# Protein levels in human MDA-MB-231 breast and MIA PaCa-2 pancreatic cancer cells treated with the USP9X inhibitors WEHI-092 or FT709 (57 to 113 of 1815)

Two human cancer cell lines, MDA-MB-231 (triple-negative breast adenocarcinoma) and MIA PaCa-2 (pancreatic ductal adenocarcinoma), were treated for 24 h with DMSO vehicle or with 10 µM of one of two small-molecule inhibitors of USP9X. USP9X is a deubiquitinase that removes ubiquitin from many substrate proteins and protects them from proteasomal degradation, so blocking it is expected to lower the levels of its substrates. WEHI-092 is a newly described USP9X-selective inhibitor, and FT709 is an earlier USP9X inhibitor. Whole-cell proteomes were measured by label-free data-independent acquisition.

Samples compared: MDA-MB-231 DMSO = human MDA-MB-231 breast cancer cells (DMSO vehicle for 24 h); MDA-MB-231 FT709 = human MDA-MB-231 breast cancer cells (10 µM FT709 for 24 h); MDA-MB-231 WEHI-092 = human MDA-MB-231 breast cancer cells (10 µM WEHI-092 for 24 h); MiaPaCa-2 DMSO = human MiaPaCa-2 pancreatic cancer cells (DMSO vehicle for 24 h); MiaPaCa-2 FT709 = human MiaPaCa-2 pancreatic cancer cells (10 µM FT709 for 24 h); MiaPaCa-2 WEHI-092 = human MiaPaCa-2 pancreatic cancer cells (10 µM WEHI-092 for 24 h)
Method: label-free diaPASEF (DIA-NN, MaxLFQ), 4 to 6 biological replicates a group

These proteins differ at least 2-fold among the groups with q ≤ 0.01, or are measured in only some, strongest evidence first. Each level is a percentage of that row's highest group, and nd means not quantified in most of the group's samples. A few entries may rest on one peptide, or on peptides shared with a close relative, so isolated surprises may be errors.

Microsomal glutathione S-transferase 2 (MGST2) [Q99735] | MDA-MB-231 DMSO = 99, MDA-MB-231 FT709 = 100, MDA-MB-231 WEHI-092 = 99, MiaPaCa-2 DMSO = 15, MiaPaCa-2 FT709 = 12, MiaPaCa-2 WEHI-092 = 11
Lysosomal alpha-glucosidase (GAA) [P10253] | MDA-MB-231 DMSO = 16, MDA-MB-231 FT709 = 16, MDA-MB-231 WEHI-092 = 16, MiaPaCa-2 DMSO = 100, MiaPaCa-2 FT709 = 92, MiaPaCa-2 WEHI-092 = 85
HLA class I histocompatibility antigen, C alpha chain (HLA-C) [P10321] | MDA-MB-231 DMSO = 95, MDA-MB-231 FT709 = 100, MDA-MB-231 WEHI-092 = 99, MiaPaCa-2 DMSO = 9, MiaPaCa-2 FT709 = 13, MiaPaCa-2 WEHI-092 = 10
LIM and SH3 domain protein 1 (LASP1) [Q14847] | MDA-MB-231 DMSO = 100, MDA-MB-231 FT709 = 89, MDA-MB-231 WEHI-092 = 87, MiaPaCa-2 DMSO = 30, MiaPaCa-2 FT709 = 21, MiaPaCa-2 WEHI-092 = 22
2-oxoisovalerate dehydrogenase subunit alpha, mitochondrial (BCKDHA) [P12694] | MDA-MB-231 DMSO = 19, MDA-MB-231 FT709 = 21, MDA-MB-231 WEHI-092 = 21, MiaPaCa-2 DMSO = 100, MiaPaCa-2 FT709 = 100, MiaPaCa-2 WEHI-092 = 100
NADPH--cytochrome P450 reductase (POR) [P16435] | MDA-MB-231 DMSO = 23, MDA-MB-231 FT709 = 23, MDA-MB-231 WEHI-092 = 27, MiaPaCa-2 DMSO = 87, MiaPaCa-2 FT709 = 96, MiaPaCa-2 WEHI-092 = 100
Integrin alpha-2 (ITGA2) [P17301] | MDA-MB-231 DMSO = 100, MDA-MB-231 FT709 = 99, MDA-MB-231 WEHI-092 = 92, MiaPaCa-2 DMSO = nd, MiaPaCa-2 FT709 = 6, MiaPaCa-2 WEHI-092 = nd
E3 ubiquitin-protein ligase NEDD4-like (NEDD4L) [Q96PU5] | MDA-MB-231 DMSO = 95, MDA-MB-231 FT709 = 89, MDA-MB-231 WEHI-092 = 100, MiaPaCa-2 DMSO = 16, MiaPaCa-2 FT709 = 20, MiaPaCa-2 WEHI-092 = 19
Glycogen phosphorylase, brain form (PYGB) [P11216] | MDA-MB-231 DMSO = 26, MDA-MB-231 FT709 = 25, MDA-MB-231 WEHI-092 = 24, MiaPaCa-2 DMSO = 100, MiaPaCa-2 FT709 = 94, MiaPaCa-2 WEHI-092 = 86
CCN family member 1 (CCN1) [O00622] | MDA-MB-231 DMSO = 96, MDA-MB-231 FT709 = 97, MDA-MB-231 WEHI-092 = 100, MiaPaCa-2 DMSO = 16, MiaPaCa-2 FT709 = 31, MiaPaCa-2 WEHI-092 = 30
Pterin-4-alpha-carbinolamine dehydratase (PCBD1) [P61457] | MDA-MB-231 DMSO = 9, MDA-MB-231 FT709 = 15, MDA-MB-231 WEHI-092 = 10, MiaPaCa-2 DMSO = 100, MiaPaCa-2 FT709 = 90, MiaPaCa-2 WEHI-092 = 72
L-2-hydroxyglutarate dehydrogenase, mitochondrial (L2HGDH) [Q9H9P8] | MDA-MB-231 DMSO = 18, MDA-MB-231 FT709 = 22, MDA-MB-231 WEHI-092 = 21, MiaPaCa-2 DMSO = 91, MiaPaCa-2 FT709 = 94, MiaPaCa-2 WEHI-092 = 100
PRKC apoptosis WT1 regulator protein (PAWR) [Q96IZ0] | MDA-MB-231 DMSO = 100, MDA-MB-231 FT709 = 66, MDA-MB-231 WEHI-092 = 84, MiaPaCa-2 DMSO = 20, MiaPaCa-2 FT709 = 13, MiaPaCa-2 WEHI-092 = 19
Recombining binding protein suppressor of hairless (RBPJ) [Q06330] | MDA-MB-231 DMSO = 90, MDA-MB-231 FT709 = 95, MDA-MB-231 WEHI-092 = 100, MiaPaCa-2 DMSO = 16, MiaPaCa-2 FT709 = 16, MiaPaCa-2 WEHI-092 = 19
Epidermal growth factor receptor kinase substrate 8-like protein 2 (EPS8L2) [Q9H6S3] | MDA-MB-231 DMSO = 98, MDA-MB-231 FT709 = 100, MDA-MB-231 WEHI-092 = 91, MiaPaCa-2 DMSO = 26, MiaPaCa-2 FT709 = 22, MiaPaCa-2 WEHI-092 = 20
Proton-coupled zinc antiporter SLC30A1 (SLC30A1) [Q9Y6M5] | MDA-MB-231 DMSO = 23, MDA-MB-231 FT709 = 24, MDA-MB-231 WEHI-092 = 32, MiaPaCa-2 DMSO = 72, MiaPaCa-2 FT709 = 85, MiaPaCa-2 WEHI-092 = 100
Malate dehydrogenase, mitochondrial (MDH2) [P40926] | MDA-MB-231 DMSO = 24, MDA-MB-231 FT709 = 25, MDA-MB-231 WEHI-092 = 26, MiaPaCa-2 DMSO = 89, MiaPaCa-2 FT709 = 94, MiaPaCa-2 WEHI-092 = 100
Profilin-2 (PFN2) [P35080] | MDA-MB-231 DMSO = 25, MDA-MB-231 FT709 = 22, MDA-MB-231 WEHI-092 = 24, MiaPaCa-2 DMSO = 96, MiaPaCa-2 FT709 = 88, MiaPaCa-2 WEHI-092 = 100
Bcl-2-like protein 13 (BCL2L13) [Q9BXK5] | MDA-MB-231 DMSO = 23, MDA-MB-231 FT709 = 24, MDA-MB-231 WEHI-092 = 22, MiaPaCa-2 DMSO = 100, MiaPaCa-2 FT709 = 98, MiaPaCa-2 WEHI-092 = 95
Occludin (OCLN) [Q16625] | MDA-MB-231 DMSO = 19, MDA-MB-231 FT709 = 19, MDA-MB-231 WEHI-092 = 21, MiaPaCa-2 DMSO = 79, MiaPaCa-2 FT709 = 100, MiaPaCa-2 WEHI-092 = 86
Palladin (PALLD) [Q8WX93] | MDA-MB-231 DMSO = 100, MDA-MB-231 FT709 = 86, MDA-MB-231 WEHI-092 = 80, MiaPaCa-2 DMSO = 11, MiaPaCa-2 FT709 = 8, MiaPaCa-2 WEHI-092 = 8
60 kDa heat shock protein, mitochondrial (HSPD1) [P10809] | MDA-MB-231 DMSO = 25, MDA-MB-231 FT709 = 28, MDA-MB-231 WEHI-092 = 28, MiaPaCa-2 DMSO = 82, MiaPaCa-2 FT709 = 92, MiaPaCa-2 WEHI-092 = 100
Phosphoglucomutase-1 (PGM1) [P36871] | MDA-MB-231 DMSO = 97, MDA-MB-231 FT709 = 95, MDA-MB-231 WEHI-092 = 100, MiaPaCa-2 DMSO = 26, MiaPaCa-2 FT709 = 26, MiaPaCa-2 WEHI-092 = 25
Protein-glutamine gamma-glutamyltransferase 2 (TGM2) [P21980] | MDA-MB-231 DMSO = 90, MDA-MB-231 FT709 = 100, MDA-MB-231 WEHI-092 = 80, MiaPaCa-2 DMSO = 26, MiaPaCa-2 FT709 = 30, MiaPaCa-2 WEHI-092 = 25
Spectrin alpha chain, non-erythrocytic 1 (SPTAN1) [Q13813] | MDA-MB-231 DMSO = 100, MDA-MB-231 FT709 = 98, MDA-MB-231 WEHI-092 = 97, MiaPaCa-2 DMSO = 26, MiaPaCa-2 FT709 = 25, MiaPaCa-2 WEHI-092 = 25
CD59 glycoprotein (CD59) [P13987] | MDA-MB-231 DMSO = 91, MDA-MB-231 FT709 = 88, MDA-MB-231 WEHI-092 = 100, MiaPaCa-2 DMSO = 19, MiaPaCa-2 FT709 = 17, MiaPaCa-2 WEHI-092 = 14
Lon protease homolog, mitochondrial (LONP1) [P36776] | MDA-MB-231 DMSO = 25, MDA-MB-231 FT709 = 26, MDA-MB-231 WEHI-092 = 30, MiaPaCa-2 DMSO = 95, MiaPaCa-2 FT709 = 100, MiaPaCa-2 WEHI-092 = 97
NudC domain-containing protein 1 (NUDCD1) [Q96RS6] | MDA-MB-231 DMSO = 91, MDA-MB-231 FT709 = 97, MDA-MB-231 WEHI-092 = 100, MiaPaCa-2 DMSO = 23, MiaPaCa-2 FT709 = 24, MiaPaCa-2 WEHI-092 = 26
Ras GTPase-activating-like protein IQGAP3 (IQGAP3) [Q86VI3] | MDA-MB-231 DMSO = 100, MDA-MB-231 FT709 = 100, MDA-MB-231 WEHI-092 = 90, MiaPaCa-2 DMSO = 20, MiaPaCa-2 FT709 = 22, MiaPaCa-2 WEHI-092 = 23
Filamin-A (FLNA) [P21333] | MDA-MB-231 DMSO = 98, MDA-MB-231 FT709 = 98, MDA-MB-231 WEHI-092 = 100, MiaPaCa-2 DMSO = 25, MiaPaCa-2 FT709 = 26, MiaPaCa-2 WEHI-092 = 26
Uridine phosphorylase 1 (UPP1) [Q16831] | MDA-MB-231 DMSO = 19, MDA-MB-231 FT709 = 20, MDA-MB-231 WEHI-092 = 22, MiaPaCa-2 DMSO = 76, MiaPaCa-2 FT709 = 85, MiaPaCa-2 WEHI-092 = 100
Inactive tyrosine-protein kinase 7 (PTK7) [Q13308] | MDA-MB-231 DMSO = 100, MDA-MB-231 FT709 = 92, MDA-MB-231 WEHI-092 = 84, MiaPaCa-2 DMSO = 24, MiaPaCa-2 FT709 = 22, MiaPaCa-2 WEHI-092 = 19
Thymidine kinase, cytosolic (TK1) [P04183] | MDA-MB-231 DMSO = 89, MDA-MB-231 FT709 = 93, MDA-MB-231 WEHI-092 = 100, MiaPaCa-2 DMSO = 16, MiaPaCa-2 FT709 = 17, MiaPaCa-2 WEHI-092 = 22
DNA (cytosine-5)-methyltransferase 1 (DNMT1) [P26358] | MDA-MB-231 DMSO = 100, MDA-MB-231 FT709 = 100, MDA-MB-231 WEHI-092 = 86, MiaPaCa-2 DMSO = 26, MiaPaCa-2 FT709 = 26, MiaPaCa-2 WEHI-092 = 26
Aurora kinase A (AURKA/AURKB) [O14965] | MDA-MB-231 DMSO = 72, MDA-MB-231 FT709 = 89, MDA-MB-231 WEHI-092 = 100, MiaPaCa-2 DMSO = 14, MiaPaCa-2 FT709 = 13, MiaPaCa-2 WEHI-092 = 14
Cystatin-C (CST3) [P01034] | MDA-MB-231 DMSO = 100, MDA-MB-231 FT709 = 96, MDA-MB-231 WEHI-092 = 97, MiaPaCa-2 DMSO = 14, MiaPaCa-2 FT709 = 16, MiaPaCa-2 WEHI-092 = 11
Cyclin-dependent kinase 1 (CDK1) [P06493] | MDA-MB-231 DMSO = 100, MDA-MB-231 FT709 = 100, MDA-MB-231 WEHI-092 = 94, MiaPaCa-2 DMSO = 27, MiaPaCa-2 FT709 = 26, MiaPaCa-2 WEHI-092 = 27
NAD(P) transhydrogenase, mitochondrial (NNT) [Q13423] | MDA-MB-231 DMSO = 93, MDA-MB-231 FT709 = 100, MDA-MB-231 WEHI-092 = 93, MiaPaCa-2 DMSO = 19, MiaPaCa-2 FT709 = 19, MiaPaCa-2 WEHI-092 = 19
Semaphorin-3A (SEMA3A) [Q14563] | MDA-MB-231 DMSO = 9, MDA-MB-231 FT709 = 9, MDA-MB-231 WEHI-092 = 9, MiaPaCa-2 DMSO = 59, MiaPaCa-2 FT709 = 82, MiaPaCa-2 WEHI-092 = 100
Ubiquitin-like modifier-activating enzyme 1 (UBA1) [P22314] | MDA-MB-231 DMSO = 29, MDA-MB-231 FT709 = 29, MDA-MB-231 WEHI-092 = 27, MiaPaCa-2 DMSO = 100, MiaPaCa-2 FT709 = 96, MiaPaCa-2 WEHI-092 = 92
Putative lipid scramblase CLPTM1 (CLPTM1) [O96005] | MDA-MB-231 DMSO = 83, MDA-MB-231 FT709 = 82, MDA-MB-231 WEHI-092 = 100, MiaPaCa-2 DMSO = 22, MiaPaCa-2 FT709 = 24, MiaPaCa-2 WEHI-092 = 24
PDZ and LIM domain protein 7 (PDLIM7) [Q9NR12] | MDA-MB-231 DMSO = 100, MDA-MB-231 FT709 = 80, MDA-MB-231 WEHI-092 = 74, MiaPaCa-2 DMSO = 41, MiaPaCa-2 FT709 = 25, MiaPaCa-2 WEHI-092 = 26
Endoplasmic reticulum chaperone BiP (HSPA5) [P11021] | MDA-MB-231 DMSO = 27, MDA-MB-231 FT709 = 28, MDA-MB-231 WEHI-092 = 30, MiaPaCa-2 DMSO = 78, MiaPaCa-2 FT709 = 96, MiaPaCa-2 WEHI-092 = 100
Proliferation marker protein Ki-67 (MKI67) [P46013] | MDA-MB-231 DMSO = 93, MDA-MB-231 FT709 = 100, MDA-MB-231 WEHI-092 = 86, MiaPaCa-2 DMSO = 27, MiaPaCa-2 FT709 = 31, MiaPaCa-2 WEHI-092 = 33
Ras-related protein Rab-9A (RAB9A) [P51151] | MDA-MB-231 DMSO = 27, MDA-MB-231 FT709 = 29, MDA-MB-231 WEHI-092 = 32, MiaPaCa-2 DMSO = 88, MiaPaCa-2 FT709 = 94, MiaPaCa-2 WEHI-092 = 100
Mitochondrial chaperone BCS1 (BCS1L) [Q9Y276] | MDA-MB-231 DMSO = 27, MDA-MB-231 FT709 = 29, MDA-MB-231 WEHI-092 = 30, MiaPaCa-2 DMSO = 93, MiaPaCa-2 FT709 = 100, MiaPaCa-2 WEHI-092 = 94
Spectrin beta chain, non-erythrocytic 2 (SPTBN2/SPTBN1) [O15020] | MDA-MB-231 DMSO = 93, MDA-MB-231 FT709 = 100, MDA-MB-231 WEHI-092 = 88, MiaPaCa-2 DMSO = 22, MiaPaCa-2 FT709 = 26, MiaPaCa-2 WEHI-092 = 24
Tyrosine-protein kinase receptor UFO (AXL) [P30530] | MDA-MB-231 DMSO = 97, MDA-MB-231 FT709 = 99, MDA-MB-231 WEHI-092 = 100, MiaPaCa-2 DMSO = 24, MiaPaCa-2 FT709 = 27, MiaPaCa-2 WEHI-092 = 24
Acetyl-CoA acetyltransferase, mitochondrial (ACAT1) [P24752] | MDA-MB-231 DMSO = 28, MDA-MB-231 FT709 = 29, MDA-MB-231 WEHI-092 = 30, MiaPaCa-2 DMSO = 97, MiaPaCa-2 FT709 = 100, MiaPaCa-2 WEHI-092 = 97
Cystathionine beta-synthase (CBS) [P35520] | MDA-MB-231 DMSO = 7, MDA-MB-231 FT709 = nd, MDA-MB-231 WEHI-092 = nd, MiaPaCa-2 DMSO = 100, MiaPaCa-2 FT709 = 93, MiaPaCa-2 WEHI-092 = 86
Tyrosine--tRNA ligase, mitochondrial (YARS2) [Q9Y2Z4] | MDA-MB-231 DMSO = 22, MDA-MB-231 FT709 = 22, MDA-MB-231 WEHI-092 = 22, MiaPaCa-2 DMSO = 98, MiaPaCa-2 FT709 = 100, MiaPaCa-2 WEHI-092 = 96
Collagen alpha-1(XIII) chain (COL13A1) [Q5TAT6] | MDA-MB-231 DMSO = 100, MDA-MB-231 FT709 = 88, MDA-MB-231 WEHI-092 = 88, MiaPaCa-2 DMSO = 6, MiaPaCa-2 FT709 = 18, MiaPaCa-2 WEHI-092 = 9
Kinesin-like protein KIF7 (KIF7) [Q2M1P5] | MDA-MB-231 DMSO = 9, MDA-MB-231 FT709 = 13, MDA-MB-231 WEHI-092 = nd, MiaPaCa-2 DMSO = 85, MiaPaCa-2 FT709 = 86, MiaPaCa-2 WEHI-092 = 100
Kinetochore protein Nuf2 (NUF2) [Q9BZD4] | MDA-MB-231 DMSO = 100, MDA-MB-231 FT709 = 74, MDA-MB-231 WEHI-092 = 74, MiaPaCa-2 DMSO = 23, MiaPaCa-2 FT709 = 15, MiaPaCa-2 WEHI-092 = 15
Zinc finger protein 806 (ZNF806) [P0C7X5] | MDA-MB-231 DMSO = 12, MDA-MB-231 FT709 = 25, MDA-MB-231 WEHI-092 = 14, MiaPaCa-2 DMSO = 75, MiaPaCa-2 FT709 = 100, MiaPaCa-2 WEHI-092 = 83
Alanine--tRNA ligase, cytoplasmic (AARS1) [P49588] | MDA-MB-231 DMSO = 28, MDA-MB-231 FT709 = 33, MDA-MB-231 WEHI-092 = 32, MiaPaCa-2 DMSO = 94, MiaPaCa-2 FT709 = 100, MiaPaCa-2 WEHI-092 = 98
Amyloid-beta precursor protein (APP) [P05067] | MDA-MB-231 DMSO = 26, MDA-MB-231 FT709 = 25, MDA-MB-231 WEHI-092 = 21, MiaPaCa-2 DMSO = 90, MiaPaCa-2 FT709 = 100, MiaPaCa-2 WEHI-092 = 91